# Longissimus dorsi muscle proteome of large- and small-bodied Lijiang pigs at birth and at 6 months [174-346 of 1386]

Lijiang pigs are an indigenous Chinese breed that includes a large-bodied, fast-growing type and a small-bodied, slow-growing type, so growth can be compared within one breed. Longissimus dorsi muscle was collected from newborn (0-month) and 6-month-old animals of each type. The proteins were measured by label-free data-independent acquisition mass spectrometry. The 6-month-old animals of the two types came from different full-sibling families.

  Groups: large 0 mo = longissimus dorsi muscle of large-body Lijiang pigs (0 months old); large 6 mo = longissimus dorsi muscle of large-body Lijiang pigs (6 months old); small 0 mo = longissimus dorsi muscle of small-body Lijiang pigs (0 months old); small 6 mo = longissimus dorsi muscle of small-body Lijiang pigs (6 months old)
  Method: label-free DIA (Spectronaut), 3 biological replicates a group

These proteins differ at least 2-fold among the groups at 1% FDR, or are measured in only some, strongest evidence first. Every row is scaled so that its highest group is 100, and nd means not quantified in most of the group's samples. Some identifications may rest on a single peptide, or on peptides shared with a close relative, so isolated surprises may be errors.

  NEB (nebulin)  large 0 mo = 7, large 6 mo = 40, small 0 mo = 14, small 6 mo = 100
  CA14 (carbonic anhydrase 14)  large 0 mo = 10, large 6 mo = 71, small 0 mo = 27, small 6 mo = 100
  COQ10A (coenzyme Q10A)  large 0 mo = 19, large 6 mo = 80, small 0 mo = 37, small 6 mo = 100
  ATIC (5-aminoimidazole-4-carboxamide ribonucleotide formyltransferase/IMP cyclohydrolase)  large 0 mo = 72, large 6 mo = 17, small 0 mo = 100, small 6 mo = 18
  ENSSSCP00000029736.3  large 0 mo = 8, large 6 mo = 100, small 0 mo = 54, small 6 mo = 69
  GLO1 (glyoxalase I)  large 0 mo = 21, large 6 mo = 78, small 0 mo = 25, small 6 mo = 100
  MAP2K6 (mitogen-activated protein kinase kinase 6)  large 0 mo = 17, large 6 mo = 100, small 0 mo = 26, small 6 mo = 78
  HMGN1 (high mobility group nucleosome binding domain 1)  large 0 mo = 88, large 6 mo = 12, small 0 mo = 100, small 6 mo = 17
  ENSSSCP00000049211.3  large 0 mo = 21, large 6 mo = 63, small 0 mo = 25, small 6 mo = 100
  ENSSSCP00000040761.3  large 0 mo = 5, large 6 mo = 100, small 0 mo = 20, small 6 mo = 55
  POSTN (periostin)  large 0 mo = 100, large 6 mo = 23, small 0 mo = 59, small 6 mo = 10
  SERHL2 (serine hydrolase like 2)  large 0 mo = 85, large 6 mo = 22, small 0 mo = 100, small 6 mo = 18
  CARNS1 (carnosine synthase 1)  large 0 mo = 12, large 6 mo = 100, small 0 mo = 25, small 6 mo = 71
  ENSSSCP00000051586.3  large 0 mo = 3, large 6 mo = 39, small 0 mo = nd, small 6 mo = 100
  CKAP4 (cytoskeleton associated protein 4)  large 0 mo = 100, large 6 mo = 26, small 0 mo = 75, small 6 mo = 13
  DDAH1 (dimethylarginine dimethylaminohydrolase 1)  large 0 mo = 94, large 6 mo = 21, small 0 mo = 100, small 6 mo = 19
  TUBB2B (tubulin beta 2B class IIb)  large 0 mo = 100, large 6 mo = 12, small 0 mo = 43, small 6 mo = nd
  NUCKS1 (nuclear casein kinase and cyclin dependent kinase substrate 1)  large 0 mo = 100, large 6 mo = 24, small 0 mo = 61, small 6 mo = 19
  HOMER1 (homer scaffold protein 1)  large 0 mo = 19, large 6 mo = 86, small 0 mo = 29, small 6 mo = 100
  TMA7 (translation machinery associated 7 homolog)  large 0 mo = nd, large 6 mo = 25, small 0 mo = 6, small 6 mo = 100
  OPTN (Optineurin)  large 0 mo = 15, large 6 mo = 100, small 0 mo = 18, small 6 mo = 47
  ENSSSCP00000051643.3  large 0 mo = 13, large 6 mo = 94, small 0 mo = 22, small 6 mo = 100
  SH3BGR (SH3 domain binding glutamate rich protein)  large 0 mo = 20, large 6 mo = 87, small 0 mo = 25, small 6 mo = 100
  ANKRD44 (ankyrin repeat domain 44)  large 0 mo = 17, large 6 mo = 100, small 0 mo = 13, small 6 mo = 56
  DPYSL4 (dihydropyrimidinase like 4)  large 0 mo = 100, large 6 mo = 36, small 0 mo = 94, small 6 mo = 17
  FASN (fatty acid synthase)  large 0 mo = 5, large 6 mo = 100, small 0 mo = 9, small 6 mo = 7
  SERPINB1 (serpin family B member 1)  large 0 mo = 19, large 6 mo = 53, small 0 mo = 20, small 6 mo = 100
  ENSSSCP00000002865.4 (junctophilin 3)  large 0 mo = 23, large 6 mo = 84, small 0 mo = 34, small 6 mo = 100
  MPI (mannose phosphate isomerase)  large 0 mo = 25, large 6 mo = 78, small 0 mo = 36, small 6 mo = 100
  FYN (Tyrosine-protein kinase Fyn)  large 0 mo = 100, large 6 mo = 20, small 0 mo = 66, small 6 mo = 24
  ENSSSCP00000071106.1  large 0 mo = 20, large 6 mo = 100, small 0 mo = 22, small 6 mo = 49
  UCHL3 (ubiquitin C-terminal hydrolase L3)  large 0 mo = 23, large 6 mo = 77, small 0 mo = 32, small 6 mo = 100
  PLCD4 (phospholipase C delta 4)  large 0 mo = 21, large 6 mo = 86, small 0 mo = 28, small 6 mo = 100
  ENSSSCP00000056721.2  large 0 mo = 29, large 6 mo = 10, small 0 mo = 100, small 6 mo = nd
  LMNB1 (lamin B1)  large 0 mo = 96, large 6 mo = 20, small 0 mo = 100, small 6 mo = 32
  ENSSSCP00000035711.2 (myosin light chain 1)  large 0 mo = 23, large 6 mo = 66, small 0 mo = 13, small 6 mo = 100
  PEBP4 (phosphatidylethanolamine binding protein 4)  large 0 mo = 8, large 6 mo = 100, small 0 mo = 18, small 6 mo = 97
  LPCAT3 (lysophosphatidylcholine acyltransferase 3)  large 0 mo = 22, large 6 mo = 100, small 0 mo = 40, small 6 mo = 63
  RTN2 (reticulon 2)  large 0 mo = 24, large 6 mo = 100, small 0 mo = 30, small 6 mo = 86
  HHATL (hedgehog acyltransferase like)  large 0 mo = 22, large 6 mo = 75, small 0 mo = 34, small 6 mo = 100
  DPYSL3 (dihydropyrimidinase like 3)  large 0 mo = 100, large 6 mo = 34, small 0 mo = 94, small 6 mo = 18
  ENSSSCP00000010514.2  large 0 mo = 23, large 6 mo = 81, small 0 mo = 30, small 6 mo = 100
  ENSSSCP00000002696.2  large 0 mo = 24, large 6 mo = 92, small 0 mo = 22, small 6 mo = 100
  PARK7 (Parkinsonism associated deglycase)  large 0 mo = 23, large 6 mo = 79, small 0 mo = 31, small 6 mo = 100
  COL1A2 (collagen type I alpha 2 chain)  large 0 mo = 72, large 6 mo = 18, small 0 mo = 100, small 6 mo = 6
  ENSSSCP00000042503.2 (prothymosin alpha)  large 0 mo = 100, large 6 mo = 18, small 0 mo = 69, small 6 mo = 20
  TNNC2 (troponin C2, fast skeletal type)  large 0 mo = 20, large 6 mo = 90, small 0 mo = 26, small 6 mo = 100
  PDLIM5 (PDZ and LIM domain 5)  large 0 mo = 22, large 6 mo = 83, small 0 mo = 35, small 6 mo = 100
  ACTC1 (actin alpha cardiac muscle 1)  large 0 mo = 25, large 6 mo = 92, small 0 mo = 36, small 6 mo = 100
  CACNB1 (calcium voltage-gated channel auxiliary subunit beta 1)  large 0 mo = 24, large 6 mo = 77, small 0 mo = 37, small 6 mo = 100
  CCDC88C (coiled-coil domain containing 88C)  large 0 mo = 26, large 6 mo = 95, small 0 mo = 31, small 6 mo = 100
  LRSAM1 (leucine rich repeat and sterile alpha motif containing 1)  large 0 mo = 26, large 6 mo = 46, small 0 mo = 20, small 6 mo = 100
  ENSSSCP00000078713.1  large 0 mo = 11, large 6 mo = 100, small 0 mo = 32, small 6 mo = 32
  TMOD1 (tropomodulin 1)  large 0 mo = 26, large 6 mo = 100, small 0 mo = 33, small 6 mo = 94
  EML2 (EMAP like 2)  large 0 mo = 28, large 6 mo = 86, small 0 mo = 27, small 6 mo = 100
  ENSSSCP00000077678.1  large 0 mo = 23, large 6 mo = 100, small 0 mo = 14, small 6 mo = 79
  ENSSSCP00000036172.2  large 0 mo = 27, large 6 mo = 80, small 0 mo = 34, small 6 mo = 100
  ENSSSCP00000026195.4  large 0 mo = 14, large 6 mo = 97, small 0 mo = 31, small 6 mo = 100
  NASP (nuclear autoantigenic sperm protein)  large 0 mo = 100, large 6 mo = 27, small 0 mo = 56, small 6 mo = 16
  PPP1R3G (protein phosphatase 1 regulatory subunit 3G)  large 0 mo = 39, large 6 mo = 19, small 0 mo = 100, small 6 mo = 20
  LALBA (Alpha-lactalbumin)  large 0 mo = 13, large 6 mo = nd, small 0 mo = 100, small 6 mo = nd
  ABCF2 (ATP binding cassette subfamily F member 2)  large 0 mo = 19, large 6 mo = 97, small 0 mo = 23, small 6 mo = 100
  SCRN3 (secernin 3)  large 0 mo = 28, large 6 mo = 97, small 0 mo = 29, small 6 mo = 100
  PLIN1 (perilipin 1)  large 0 mo = 8, large 6 mo = 100, small 0 mo = 16, small 6 mo = 44
  PCMT1 (protein-L-isoaspartate (D-aspartate) O-methyltransferase)  large 0 mo = 23, large 6 mo = 94, small 0 mo = 32, small 6 mo = 100
  DAPK1 (death associated protein kinase 1)  large 0 mo = 20, large 6 mo = 87, small 0 mo = 22, small 6 mo = 100
  ENSSSCP00000075567.1 (tropomyosin 3)  large 0 mo = 25, large 6 mo = 100, small 0 mo = 36, small 6 mo = 87
  EDF1 (endothelial differentiation related factor 1)  large 0 mo = 18, large 6 mo = 83, small 0 mo = 20, small 6 mo = 100
  ALPK3 (alpha kinase 3)  large 0 mo = 20, large 6 mo = 52, small 0 mo = 25, small 6 mo = 100
  PDLIM3 (PDZ and LIM domain protein 3)  large 0 mo = 18, large 6 mo = 64, small 0 mo = 24, small 6 mo = 100
  APOF  large 0 mo = 13, large 6 mo = 100, small 0 mo = 16, small 6 mo = 31
  SELENOI (selenoprotein I)  large 0 mo = 100, large 6 mo = 33, small 0 mo = 100, small 6 mo = 21
  ENSSSCP00000008758.6  large 0 mo = 10, large 6 mo = 100, small 0 mo = 74, small 6 mo = 75
  MAN2A2 (mannosidase alpha class 2A member 2)  large 0 mo = 22, large 6 mo = 100, small 0 mo = 31, small 6 mo = 86
  ART5 (ADP-ribosyltransferase 5)  large 0 mo = 21, large 6 mo = 31, small 0 mo = 17, small 6 mo = 100
  SMUG1 (single-strand-selective monofunctional uracil-DNA glycosylase 1)  large 0 mo = 94, large 6 mo = 18, small 0 mo = 100, small 6 mo = 20
  OARD1 (O-acyl-ADP-ribose deacylase 1)  large 0 mo = 24, large 6 mo = 83, small 0 mo = 21, small 6 mo = 100
  DAP (death associated protein)  large 0 mo = 100, large 6 mo = 31, small 0 mo = 63, small 6 mo = 21
  ENSSSCP00000021148.3  large 0 mo = 17, large 6 mo = 100, small 0 mo = 23, small 6 mo = 80
  RCN3 (reticulocalbin 3)  large 0 mo = 100, large 6 mo = 20, small 0 mo = 71, small 6 mo = 13
  ENSSSCP00000078493.1  large 0 mo = 11, large 6 mo = 100, small 0 mo = nd, small 6 mo = nd
  CSRP3 (cysteine and glycine rich protein 3)  large 0 mo = 99, large 6 mo = 78, small 0 mo = 100, small 6 mo = 8
  PAEP (Beta-lactoglobulin-1A/1C)  large 0 mo = 7, large 6 mo = 26, small 0 mo = 100, small 6 mo = 21
  CIRBP (cold inducible RNA binding protein)  large 0 mo = 100, large 6 mo = 14, small 0 mo = 46, small 6 mo = 13
  MYBPH (myosin binding protein H)  large 0 mo = 14, large 6 mo = 70, small 0 mo = 22, small 6 mo = 100
  BLMH (bleomycin hydrolase)  large 0 mo = 30, large 6 mo = 100, small 0 mo = 27, small 6 mo = 91
  PPP1R3A (protein phosphatase 1 regulatory subunit 3A)  large 0 mo = 26, large 6 mo = 94, small 0 mo = 32, small 6 mo = 100
  PRDX6 (Peroxiredoxin-6)  large 0 mo = 25, large 6 mo = 93, small 0 mo = 39, small 6 mo = 100
  ENSSSCP00000000577.3 (mitochondrial ribosomal protein S35)  large 0 mo = 99, large 6 mo = 47, small 0 mo = 100, small 6 mo = 20
  MARCKSL1 (MARCKS like 1)  large 0 mo = 100, large 6 mo = nd, small 0 mo = 68, small 6 mo = 14
  GHDC (GH3 domain containing)  large 0 mo = 18, large 6 mo = 40, small 0 mo = 26, small 6 mo = 100
  ENSSSCP00000052683.2  large 0 mo = 100, large 6 mo = 33, small 0 mo = 71, small 6 mo = 23
  SEPTIN10 (septin 10)  large 0 mo = 100, large 6 mo = 30, small 0 mo = 75, small 6 mo = 24
  HSDL2 (hydroxysteroid dehydrogenase like 2)  large 0 mo = 78, large 6 mo = 25, small 0 mo = 100, small 6 mo = 29
  CLIC5 (chloride intracellular channel 5)  large 0 mo = 25, large 6 mo = 100, small 0 mo = 25, small 6 mo = 58
  SMTNL2 (smoothelin like 2)  large 0 mo = 22, large 6 mo = 83, small 0 mo = 29, small 6 mo = 100
  PDLIM3 (PDZ and LIM domain 3)  large 0 mo = 20, large 6 mo = 58, small 0 mo = 22, small 6 mo = 100
  KTI12 (KTI12 chromatin associated homolog)  large 0 mo = 22, large 6 mo = 85, small 0 mo = 26, small 6 mo = 100
  HSD17B12 (hydroxysteroid 17-beta dehydrogenase 12)  large 0 mo = 24, large 6 mo = 100, small 0 mo = 22, small 6 mo = 70
  MRPL12 (mitochondrial ribosomal protein L12)  large 0 mo = 80, large 6 mo = 27, small 0 mo = 100, small 6 mo = 25
  MYH13 (myosin heavy chain 13)  large 0 mo = 28, large 6 mo = 85, small 0 mo = 35, small 6 mo = 100
  TPPP3 (tubulin polymerization promoting protein family member 3)  large 0 mo = 100, large 6 mo = 64, small 0 mo = 82, small 6 mo = 17
  IMPA2 (inositol monophosphatase 2)  large 0 mo = 15, large 6 mo = 56, small 0 mo = 15, small 6 mo = 100
  CRYM (crystallin mu)  large 0 mo = 94, large 6 mo = 28, small 0 mo = 100, small 6 mo = 20
  FSD2 (fibronectin type III and SPRY domain containing 2)  large 0 mo = 28, large 6 mo = 83, small 0 mo = 39, small 6 mo = 100
  CUEDC2 (CUE domain containing 2)  large 0 mo = 25, large 6 mo = 91, small 0 mo = 42, small 6 mo = 100
  PLIN4 (perilipin 4)  large 0 mo = 24, large 6 mo = 100, small 0 mo = 44, small 6 mo = 100
  EPM2A (EPM2A glucan phosphatase, laforin)  large 0 mo = 27, large 6 mo = 75, small 0 mo = 44, small 6 mo = 100
  ENSSSCP00000067613.1 (transmembrane BAX inhibitor motif containing 1)  large 0 mo = 100, large 6 mo = 21, small 0 mo = 59, small 6 mo = 20
  ACY1 (Aminoacylase-1)  large 0 mo = 25, large 6 mo = 76, small 0 mo = 38, small 6 mo = 100
  SMYD1 (SET and MYND domain containing 1)  large 0 mo = 34, large 6 mo = 99, small 0 mo = 31, small 6 mo = 100
  TXNL1 (thioredoxin like 1)  large 0 mo = 28, large 6 mo = 55, small 0 mo = 34, small 6 mo = 100
  JCHAIN (joining chain of multimeric IgA and IgM)  large 0 mo = 12, large 6 mo = 58, small 0 mo = 100, small 6 mo = 70
  NPC1 (NPC intracellular cholesterol transporter 1)  large 0 mo = 25, large 6 mo = 84, small 0 mo = 27, small 6 mo = 100
  CMYA5 (cardiomyopathy associated 5)  large 0 mo = 25, large 6 mo = 77, small 0 mo = 37, small 6 mo = 100
  ZNF207 (zinc finger protein 207)  large 0 mo = 100, large 6 mo = 22, small 0 mo = 85, small 6 mo = 29
  TMEM201 (transmembrane protein 201)  large 0 mo = 91, large 6 mo = 23, small 0 mo = 100, small 6 mo = 32
  CCDC124 (coiled-coil domain containing 124)  large 0 mo = 25, large 6 mo = 67, small 0 mo = 30, small 6 mo = 100
  ENSSSCP00000069734.1 (prothymosin alpha)  large 0 mo = 100, large 6 mo = 20, small 0 mo = 77, small 6 mo = 27
  GLUD1  large 0 mo = 82, large 6 mo = 46, small 0 mo = 100, small 6 mo = 26
  ENSSSCP00000068890.1 (small integral membrane protein 20)  large 0 mo = 100, large 6 mo = 19, small 0 mo = 48, small 6 mo = 16
  YWHAZ (tyrosine 3-monooxygenase/tryptophan 5-monooxygenase activation protein zeta)  large 0 mo = 100, large 6 mo = 33, small 0 mo = 76, small 6 mo = 27
  GPD1L (glycerol-3-phosphate dehydrogenase 1 like)  large 0 mo = 28, large 6 mo = 72, small 0 mo = 38, small 6 mo = 100
  CD63 (CD63 molecule)  large 0 mo = 100, large 6 mo = 12, small 0 mo = 100, small 6 mo = 15
  HSPB1 (heat shock protein family B (small) member 1)  large 0 mo = 25, large 6 mo = 89, small 0 mo = 38, small 6 mo = 100
  ENSSSCP00000010777.2  large 0 mo = 17, large 6 mo = nd, small 0 mo = 100, small 6 mo = nd
  UFD1 (ubiquitin recognition factor in ER associated degradation 1)  large 0 mo = 31, large 6 mo = 78, small 0 mo = 34, small 6 mo = 100
  ENSSSCP00000040902.1  large 0 mo = 69, large 6 mo = 13, small 0 mo = 100, small 6 mo = 19
  DUSP3 (dual specificity phosphatase 3)  large 0 mo = 27, large 6 mo = 78, small 0 mo = 37, small 6 mo = 100
  MRPL18 (mitochondrial ribosomal protein L18)  large 0 mo = 94, large 6 mo = 49, small 0 mo = 100, small 6 mo = 23
  CCDC87 (coiled-coil domain containing 87)  large 0 mo = 24, large 6 mo = 98, small 0 mo = 29, small 6 mo = 100
  INPPL1 (inositol polyphosphate phosphatase like 1)  large 0 mo = 28, large 6 mo = 63, small 0 mo = 30, small 6 mo = 100
  OLA1 (Obg like ATPase 1)  large 0 mo = 30, large 6 mo = 77, small 0 mo = 35, small 6 mo = 100
  ANXA7 (annexin A7)  large 0 mo = 28, large 6 mo = 100, small 0 mo = 29, small 6 mo = 99
  CORO6 (coronin 6)  large 0 mo = 34, large 6 mo = 84, small 0 mo = 32, small 6 mo = 100
  FITM1 (fat storage inducing transmembrane protein 1)  large 0 mo = 28, large 6 mo = 92, small 0 mo = 36, small 6 mo = 100
  TRA2B (transformer 2 beta homolog)  large 0 mo = 100, large 6 mo = 19, small 0 mo = 85, small 6 mo = 24
  SNRPG (small nuclear ribonucleoprotein polypeptide G)  large 0 mo = 100, large 6 mo = 30, small 0 mo = 94, small 6 mo = 36
  MEMO1 (mediator of cell motility 1)  large 0 mo = 27, large 6 mo = 100, small 0 mo = 33, small 6 mo = 96
  COL14A1 (collagen type XIV alpha 1 chain)  large 0 mo = 100, large 6 mo = 49, small 0 mo = 97, small 6 mo = 15
  JPH1 (junctophilin 1)  large 0 mo = 29, large 6 mo = 81, small 0 mo = 41, small 6 mo = 100
  L2HGDH (L-2-hydroxyglutarate dehydrogenase)  large 0 mo = 26, large 6 mo = 75, small 0 mo = 46, small 6 mo = 100
  STK33 (serine/threonine kinase 33)  large 0 mo = 17, large 6 mo = 90, small 0 mo = 100, small 6 mo = 65
  CAND2 (cullin associated and neddylation dissociated 2 (putative))  large 0 mo = 30, large 6 mo = 100, small 0 mo = 32, small 6 mo = 95
  GSTO1 (Glutathione S-transferase omega-1)  large 0 mo = 28, large 6 mo = 71, small 0 mo = 31, small 6 mo = 100
  BCKDHB (branched chain keto acid dehydrogenase E1 subunit beta)  large 0 mo = 100, large 6 mo = 52, small 0 mo = 93, small 6 mo = 19
  SRSF3 (serine and arginine rich splicing factor 3)  large 0 mo = 100, large 6 mo = 26, small 0 mo = 64, small 6 mo = 27
  ENSSSCP00000008760.5  large 0 mo = 9, large 6 mo = 100, small 0 mo = 63, small 6 mo = 84
  CRYAB (Alpha-crystallin B chain)  large 0 mo = 24, large 6 mo = 100, small 0 mo = 37, small 6 mo = 96
  AKR1B1 (aldo-keto reductase family 1 member B)  large 0 mo = 23, large 6 mo = 61, small 0 mo = 50, small 6 mo = 100
  CARHSP1 (calcium regulated heat stable protein 1)  large 0 mo = 100, large 6 mo = 60, small 0 mo = 38, small 6 mo = 26
  ENSSSCP00000001234.3  large 0 mo = 74, large 6 mo = 14, small 0 mo = 100, small 6 mo = 23
  LSMEM1 (leucine rich single-pass membrane protein 1)  large 0 mo = 26, large 6 mo = 91, small 0 mo = 38, small 6 mo = 100
  DHRS7C (dehydrogenase/reductase 7C)  large 0 mo = 31, large 6 mo = 94, small 0 mo = 38, small 6 mo = 100
  MIF (Macrophage migration inhibitory factor)  large 0 mo = 26, large 6 mo = 74, small 0 mo = 30, small 6 mo = 100
  ENSSSCP00000049307.1  large 0 mo = 26, large 6 mo = 100, small 0 mo = 38, small 6 mo = 89
  NID2 (nidogen 2)  large 0 mo = 100, large 6 mo = 30, small 0 mo = 93, small 6 mo = 41
  CAMK2D (calcium/calmodulin dependent protein kinase II delta)  large 0 mo = 29, large 6 mo = 100, small 0 mo = 31, small 6 mo = 82
  CFI (complement factor I)  large 0 mo = 20, large 6 mo = 100, small 0 mo = 21, small 6 mo = 38
  ENSSSCP00000078935.1  large 0 mo = 17, large 6 mo = 91, small 0 mo = 49, small 6 mo = 100
  H2AX (H2A.X variant histone)  large 0 mo = 71, large 6 mo = 16, small 0 mo = 100, small 6 mo = 29
  PLPP7 (phospholipid phosphatase 7 (inactive))  large 0 mo = 22, large 6 mo = 100, small 0 mo = 29, small 6 mo = 84
  RASD1 (ras related dexamethasone induced 1)  large 0 mo = 100, large 6 mo = 29, small 0 mo = 58, small 6 mo = 17
  ENSSSCP00000072043.2  large 0 mo = 100, large 6 mo = 31, small 0 mo = 84, small 6 mo = 29
  TMCO1 (Calcium load-activated calcium channel)  large 0 mo = 36, large 6 mo = 100, small 0 mo = 25, small 6 mo = 97
  ASB4 (ankyrin repeat and SOCS box containing 4)  large 0 mo = 9, large 6 mo = 66, small 0 mo = 18, small 6 mo = 100
  SRSF2 (Serine/arginine-rich splicing factor 2)  large 0 mo = 100, large 6 mo = 24, small 0 mo = 48, small 6 mo = 23
  CAB39 (calcium binding protein 39)  large 0 mo = 30, large 6 mo = 55, small 0 mo = 38, small 6 mo = 100
  NFYB (nuclear transcription factor Y subunit beta)  large 0 mo = 100, large 6 mo = 24, small 0 mo = 65, small 6 mo = 20
  PPIC (peptidylprolyl isomerase C)  large 0 mo = 71, large 6 mo = 100, small 0 mo = 89, small 6 mo = 20
  MARCKS (myristoylated alanine rich protein kinase C substrate)  large 0 mo = 100, large 6 mo = 52, small 0 mo = 78, small 6 mo = 22
  SYNPO2 (synaptopodin 2)  large 0 mo = 27, large 6 mo = 100, small 0 mo = 30, small 6 mo = 100
  CYB5R1 (cytochrome b5 reductase 1)  large 0 mo = 23, large 6 mo = 100, small 0 mo = 47, small 6 mo = 78